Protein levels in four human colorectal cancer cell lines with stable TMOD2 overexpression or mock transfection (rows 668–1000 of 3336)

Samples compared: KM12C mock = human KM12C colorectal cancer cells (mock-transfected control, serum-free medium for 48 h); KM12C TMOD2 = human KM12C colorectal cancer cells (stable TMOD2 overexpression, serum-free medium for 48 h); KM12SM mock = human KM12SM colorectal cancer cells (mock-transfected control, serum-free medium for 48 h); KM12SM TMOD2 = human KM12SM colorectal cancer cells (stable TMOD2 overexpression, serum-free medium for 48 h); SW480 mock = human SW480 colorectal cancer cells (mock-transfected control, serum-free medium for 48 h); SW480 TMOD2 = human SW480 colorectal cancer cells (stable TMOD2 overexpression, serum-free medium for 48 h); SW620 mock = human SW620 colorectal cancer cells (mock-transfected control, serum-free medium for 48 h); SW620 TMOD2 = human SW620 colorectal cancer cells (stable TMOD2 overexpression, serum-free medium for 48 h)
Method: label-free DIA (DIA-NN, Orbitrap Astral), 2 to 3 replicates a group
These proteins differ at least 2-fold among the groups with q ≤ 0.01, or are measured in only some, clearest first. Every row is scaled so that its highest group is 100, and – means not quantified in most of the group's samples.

gene,KM12C mock,KM12C TMOD2,KM12SM mock,KM12SM TMOD2,SW480 mock,SW480 TMOD2,SW620 mock,SW620 TMOD2
CD58,39,49,39,28,96,100,47,71
FNBP1L,100,81,87,61,26,32,62,73
NTRK1,100,84,65,65,9,–,–,–
STXBP2,100,100,85,98,62,73,33,35
FUNDC2,42,31,31,25,50,52,68,100
CDK6,48,40,52,41,38,28,100,93
OTULIN,47,24,32,34,75,77,100,88
TKFC,76,65,42,56,33,40,86,100
BPNT2,74,75,84,100,23,27,37,30
HSPA4L,32,31,100,54,35,37,32,37
MCCC2,98,96,87,100,41,35,52,60
GFPT1,74,100,81,66,38,39,49,42
OGA,29,31,80,51,100,95,57,62
PTMA,20,92,23,29,100,94,95,37
PFAS,49,51,39,56,45,42,100,100
GABARAPL2,32,31,41,47,39,34,81,100
IFIT1,15,100,–,5,–,–,–,–
STK38L,33,35,29,29,52,59,100,100
ACOT1,73,62,59,100,31,34,63,63
BCKDHA,92,76,64,100,38,43,35,41
WASHC2A,30,29,21,37,69,100,76,59
CTPS2,30,32,29,39,52,61,97,100
CASP4,61,53,40,30,11,15,100,81
IST1,64,58,69,64,37,31,94,100
ADK,37,34,30,44,53,56,93,100
MCAM,–,–,–,–,86,100,18,27
RGS19,–,12,9,–,100,92,73,74
UQCRC1,87,84,85,100,41,40,39,41
EIF5B,37,36,41,44,100,97,72,69
PHLDA1,92,60,100,91,33,20,51,65
ZC3H4,28,33,34,20,86,98,100,79
NUP153,33,38,45,54,90,96,93,100
S100A14,90,79,87,100,13,–,22,11
ATP5F1A,89,85,86,100,41,45,54,52
LRWD1,21,23,41,33,100,84,44,46
HEATR3,83,100,86,92,37,31,71,69
VAC14,42,41,56,53,33,38,92,100
ETNK1,33,16,19,14,53,60,100,92
LPXN,17,13,–,–,–,5,100,70
MAPK3,27,25,24,19,81,100,79,84
CNN3,43,33,37,28,68,57,84,100
HIBCH,85,68,44,100,30,32,43,41
PREP,100,90,94,91,37,37,48,49
MAP4,33,42,51,28,93,100,70,39
MESD,100,85,59,67,37,40,58,44
HGD,9,13,–,–,–,–,98,100
DUS3L,30,33,28,36,100,89,59,46
PCDHB13,100,78,56,55,–,–,10,12
SYK,34,31,42,39,88,65,100,89
ACOX1,80,56,56,82,31,27,85,100
HNRNPH3,40,50,50,37,75,90,98,100
CYB5R1,100,88,91,48,31,38,45,46
RAB2A,62,72,99,100,35,40,32,39
SEMA4B,91,65,100,82,13,16,21,13
INF2,61,53,46,34,59,71,93,100
RAB35,100,88,88,88,36,29,39,43
FAM171A1,78,51,89,100,7,10,–,–
KBTBD11,100,79,27,37,14,–,–,–
PLSCR1,32,100,35,31,31,33,18,17
ETFA,100,77,62,68,35,34,47,60
HDAC2,33,40,41,39,84,79,97,100
FTH1,22,39,20,61,100,73,61,65
UQCRC2,90,91,98,100,39,37,41,39
PDP1,46,32,90,78,94,100,32,29
G3BP2,59,87,57,32,47,53,100,93
CPOX,100,92,74,68,41,33,37,45
ARFGEF3,67,53,77,100,33,28,32,21
GMNN,16,26,31,16,67,74,67,100
NIBAN1,100,78,73,87,41,49,8,12
UGT1A6,15,100,5,–,8,–,–,–
GTPBP4,93,100,97,93,34,42,78,73
WDR4,60,41,18,39,100,75,83,75
LSM8,26,62,42,21,60,89,100,89
RAB20,11,16,27,21,43,39,100,78
NEMP1,27,20,34,57,96,100,33,44
EIF4B,38,52,36,38,65,83,94,100
DEPDC7,28,14,19,21,98,100,84,77
SLC25A13,45,50,38,52,85,100,49,44
PARP4,85,100,49,49,48,40,37,26
PDCD6,73,38,31,29,56,61,100,87
SCFD1,50,56,93,100,31,36,55,50
ITGA2,99,98,74,100,92,82,37,29
CDKN2AIP,42,35,100,35,30,30,52,46
GSN,50,47,67,46,100,95,48,32
NOB1,32,35,39,34,32,34,79,100
NUDT2,73,61,100,79,26,18,36,42
TLN2,64,58,97,100,17,20,18,16
FKBP1A,37,52,28,26,90,83,100,68
METTL1,52,40,26,29,100,91,76,67
H1-0,39,38,27,25,100,90,91,87
DEPTOR,13,10,33,100,10,–,–,–
EDC4,42,43,63,60,41,41,91,100
USP43,82,67,73,100,–,31,25,14
TTC19,100,84,71,61,31,31,33,33
ACSL5,30,45,100,60,15,27,50,19
GOLM1,49,54,100,60,67,75,35,26
TUFM,91,80,80,100,43,44,50,47
CA9,–,7,–,–,–,–,100,93
SDR39U1,100,82,87,67,23,19,40,43
LSS,65,67,31,100,34,39,35,34
GOLPH3L,89,74,100,99,34,31,33,28
DENND2D,95,88,100,87,22,19,46,16
KRT8,90,100,68,59,42,44,72,88
CRMP1,–,–,–,–,87,100,20,9
PDF,37,29,30,50,26,20,100,74
PLPBP,57,44,72,100,50,56,34,40
MRPS21,100,99,94,79,29,25,42,52
COX4I1,100,98,62,89,41,40,52,62
ATP5F1B,90,88,86,100,43,46,57,52
GPI,100,96,67,80,79,73,43,40
SLC16A1,85,97,100,85,42,43,31,42
PRIM1,29,32,36,44,81,100,81,96
LBR,64,54,75,100,36,39,47,49
REEP3,32,37,40,23,58,72,66,100
PDIA3,91,85,90,100,42,46,66,56
APRT,92,88,100,100,53,58,40,46
ACACA,39,36,42,57,100,93,63,65
RFC4,39,35,47,34,100,89,63,87
UQCRH,90,91,88,100,35,28,25,21
SCARB1,63,79,73,100,34,34,47,37
PTGFRN,67,53,100,92,61,62,35,30
ANXA4,89,100,51,43,44,49,100,95
SRPK2,35,38,37,40,98,100,31,26
IDI1,50,50,67,100,25,27,29,25
CLIC4,50,41,66,70,100,97,34,49
DHX38,38,38,39,42,35,40,94,100
IRF9,32,100,12,–,7,–,–,–
PEG10,85,100,67,65,–,–,26,28
GUF1,100,83,46,46,23,23,39,45
CENPB,16,19,22,19,46,39,65,100
IRS2,100,61,57,76,48,41,31,30
GHDC,74,59,86,100,32,38,32,32
MYL6B,24,20,14,12,59,72,100,83
CORO7,85,100,87,98,35,38,60,54
PPP2R1B,49,51,40,31,91,100,80,93
MTAP,42,36,100,89,43,32,60,43
SLC25A15,70,68,82,100,29,31,49,30
MAGED2,30,29,30,33,45,48,52,100
THNSL1,96,75,73,100,28,28,57,60
RNMT,45,37,40,61,98,100,70,79
SCP2,85,86,67,100,38,38,38,38
MGAM2,70,100,34,40,–,–,–,–
RFC5,37,43,47,35,100,86,59,73
SPECC1,18,17,24,21,87,100,61,57
PPA1,81,71,81,100,42,43,76,77
RFC2,34,38,46,33,100,82,43,54
HSPA12A,–,7,–,–,69,100,23,18
LYPLA1,72,66,88,100,39,38,48,44
STAG1,26,35,29,44,60,100,32,33
BCAR3,15,12,26,17,100,95,31,37
PCDH1,100,85,66,72,65,61,–,14
RECQL,45,40,53,50,100,100,75,89
TBC1D17,84,84,71,100,34,41,22,26
PECR,74,100,24,27,20,27,22,17
METAP1,100,89,76,57,44,39,26,32
CCDC6,92,90,95,96,34,43,100,97
ABHD17C,99,100,76,59,43,–,26,17
ETFRF1,31,36,9,36,46,43,74,100
SMARCA2,64,54,66,100,49,56,28,24
MAN2A1,79,100,60,82,35,39,27,33
TMED9,100,87,73,94,44,36,46,42
RIGI,41,100,23,20,20,19,18,16
CHKA,20,36,29,15,71,70,93,100
TM7SF3,43,35,23,31,28,38,100,90
TACC3,43,60,74,18,85,99,100,69
AKR1A1,81,63,97,100,32,30,54,48
NUDT5,80,68,86,100,36,40,46,51
ADH1C,11,100,–,–,–,–,–,–
SH3BGRL3,50,67,41,23,59,67,89,100
B2M,30,100,32,27,78,77,52,49
CASP7,94,100,75,65,33,27,43,30
RUNX2,–,–,10,10,76,100,–,–
MDH1,100,88,84,84,46,51,44,46
NFAT5,34,24,44,24,96,100,80,53
GLIPR2,–,–,–,–,63,100,–,8
TACC2,61,55,100,80,30,30,52,52
SYNCRIP,45,41,59,52,98,100,81,74
EIF4E,100,98,87,63,54,48,44,41
SPECC1L,33,38,26,29,100,96,46,41
FYCO1,50,40,57,61,100,91,31,31
PARP14,47,100,39,46,30,15,29,29
TAOK3,79,75,100,94,25,31,31,27
SUMF1,91,97,96,100,9,22,36,39
NKD1,–,–,–,–,21,25,87,100
PDIA4,98,98,100,86,43,50,89,73
SLC3A2,85,100,93,87,67,66,46,42
FLNC,45,27,35,31,69,100,43,69
DHRS7B,73,80,67,100,71,69,27,25
VCP,74,70,61,42,99,100,64,61
RPL22,69,69,56,37,90,86,100,100
PFKL,100,91,45,86,43,56,42,34
AZGP1,19,–,100,12,–,–,30,20
NUDT16L1,63,67,100,77,43,42,27,29
TOMM34,40,38,71,40,100,74,59,38
GOLGA2,100,93,71,54,48,53,33,37
CTNND1,84,82,70,100,35,42,60,62
ACAD10,92,53,52,100,38,32,30,25
GART,43,48,49,57,99,100,57,57
TATDN1,39,28,66,100,53,47,54,68
NECTIN1,16,–,16,9,32,23,100,93
ATL1,14,–,–,–,50,56,100,88
TM9SF4,93,98,81,100,46,44,43,40
CAVIN3,29,25,15,29,35,48,66,100
JPT2,24,36,35,24,87,99,100,44
EEF1D,32,47,35,31,73,56,100,54
NUDT9,100,84,66,44,28,29,55,53
ETFB,100,79,68,73,41,41,48,64
PRDX5,94,100,57,77,42,46,74,77
GSR,66,67,99,100,39,38,65,62
DCUN1D5,55,55,33,45,68,65,83,100
MRE11,33,32,40,53,96,90,88,100
MACF1,55,51,65,44,96,100,83,88
ASPH,89,62,100,91,45,40,63,84
ATP2A2,76,86,100,70,42,42,50,50
ALKBH3,22,–,14,–,78,55,100,74
PRSS2,–,–,100,–,–,–,–,12
TMEM43,42,39,43,52,76,82,100,92
LRRC1,66,84,100,92,37,24,21,23
SLC16A3,81,100,49,35,76,77,91,100
DNAJC9,37,40,51,45,75,78,79,100
RMDN1,71,56,98,100,32,38,32,42
HMGB3,52,29,56,52,67,74,59,100
PEPD,29,62,55,67,87,100,71,56
FARSB,97,91,89,100,43,47,61,68
SCYL2,97,100,79,82,31,27,39,48
SETD7,43,45,100,70,74,81,27,26
MANBA,100,74,96,69,25,23,36,39
PIWIL1,47,30,75,100,17,–,17,–
CORO1A,25,15,9,–,100,91,27,36
ATP6V1C1,63,59,100,90,56,53,34,42
HSPA5,100,96,84,63,61,55,68,43
MYOF,84,82,95,100,41,43,58,63
CNNM4,100,92,74,72,51,49,22,27
PRNP,41,36,22,29,94,100,73,81
STK39,100,83,99,92,29,35,38,32
KDM2A,31,27,32,24,84,92,75,100
UNC45A,100,95,73,67,55,50,37,40
EHBP1,41,42,50,32,34,36,65,100
ATM,33,23,43,59,86,100,92,79
FUBP1,42,53,52,47,68,71,100,96
ZWINT,18,42,25,33,45,61,74,100
STK26,36,31,43,39,100,86,63,62
AFAP1L2,–,7,23,13,89,100,10,10
AP1G2,100,82,44,48,63,61,29,33
GCN1,88,100,75,71,44,44,58,55
FBXL8,26,39,69,65,14,–,79,100
ELF3,73,66,100,96,13,–,61,29
PCYT1A,62,42,35,71,82,80,97,100
NEK3,52,100,96,99,50,56,41,13
NARS1,97,100,90,100,43,40,54,53
UTP4,30,32,31,25,55,50,100,81
ABLIM1,65,63,64,68,79,100,31,22
SLC7A5,90,100,77,73,67,65,30,32
FNDC3A,26,26,41,35,36,39,100,77
GRB7,20,20,100,50,47,51,36,56
NHERF1,44,47,37,35,84,99,100,81
FAM107B,100,77,86,75,34,41,17,–
PLIN2,–,–,35,100,26,30,64,87
SRM,60,58,56,43,80,77,100,95
TNFSF9,–,13,100,56,19,19,–,–
ZNF593,68,86,43,31,73,57,87,100
RASSF6,23,17,15,–,–,–,82,100
UNC13B,61,38,100,63,18,42,21,21
SAMHD1,39,100,50,51,58,56,45,43
SRSF9,51,62,100,59,33,43,55,53
SPTBN1,78,79,82,100,46,49,48,46
NQO1,96,99,100,88,42,50,51,65
NT5C,64,59,49,49,30,38,82,100
THOP1,40,64,64,100,99,88,81,98
DDX11,31,33,28,36,72,100,73,84
TRAF5,24,16,–,18,8,22,100,70
EEF1A1,61,57,46,46,91,77,100,89
SEMA4G,93,52,77,100,–,14,31,35
WNK1,44,47,36,36,56,61,87,100
PYGL,45,56,78,100,59,61,44,47
TMEM63B,71,78,100,75,34,37,33,19
PXMP2,68,80,70,100,34,29,27,29
SLC1A4,63,47,58,82,100,97,30,23
GBE1,56,47,29,57,64,61,99,100
ATP5F1C,99,100,83,98,47,45,61,57
KIF20B,34,27,42,42,64,69,92,100
HGF,30,68,100,52,24,39,52,57
GPC4,39,35,82,68,17,–,100,90
PCM1,42,33,100,100,81,86,47,59
ALDH1B1,100,84,73,66,36,36,50,43
RTN4IP1,91,74,78,100,41,30,46,52
TPD52L1,72,100,64,68,32,23,52,40
TMEM51,58,53,57,38,92,100,24,17
TXN,53,55,89,63,100,58,49,39
SEPTIN9,59,61,49,39,90,100,79,81
CASK,73,69,83,100,33,37,48,51
HPRT1,43,41,49,56,100,92,77,92
VAMP3,55,56,50,40,100,89,29,34
NCEH1,35,38,65,50,46,34,100,77
B4GALT1,96,79,100,91,50,45,40,23
CENPF,44,40,50,35,95,100,73,95
PGM1,100,89,67,62,48,65,43,48
GSTO1,51,45,58,49,99,100,87,94
CDCA8,31,33,42,26,82,100,48,80
HACD3,74,85,100,93,38,42,93,83
DAG1,100,71,68,69,57,47,31,26
ABCD1,14,14,–,–,48,62,32,100
HK1,75,77,99,100,60,61,44,58
HLA-B,30,76,23,24,100,87,58,50
LENG1,55,62,39,22,95,100,70,69
ABCF2,59,59,41,41,100,96,69,78
CCDC50,24,23,31,39,56,38,97,100
NDUFAF2,61,57,81,100,39,39,42,45
GNAO1,–,10,–,–,74,100,–,–
SLC30A9,100,97,59,38,29,25,69,61
ZYX,14,17,17,15,77,100,41,19
HYOU1,100,89,75,87,56,62,62,44
KIAA2013,86,100,99,78,30,27,53,39
MRPS14,90,86,94,100,23,29,50,61
ATP5PB,100,95,86,97,45,47,55,57
PDIA5,63,67,84,100,50,51,35,35
RB1,61,60,100,99,84,79,43,33
AIF1L,7,13,14,9,100,98,24,27
KRT20,100,84,–,18,–,–,–,–
TPX2,47,53,79,40,100,100,55,77
NME3,100,76,61,52,22,31,28,37
PYCR3,53,48,100,88,24,28,29,23
ACO1,100,85,82,80,42,40,55,53
SLC35A1,89,94,74,100,29,40,39,28
TCF25,100,81,60,55,21,22,57,62
MICU2,86,100,96,94,31,32,45,52
ACAA1,74,44,48,100,35,44,32,32
KIF4A,34,35,49,40,93,100,72,91
COLGALT2,–,–,–,–,23,21,95,100
SLC27A4,86,100,80,43,44,38,36,35
FLYWCH2,100,80,60,87,59,66,35,39
KIF1C,86,73,100,89,46,26,75,73
PPP2R5A,61,68,100,56,18,18,23,43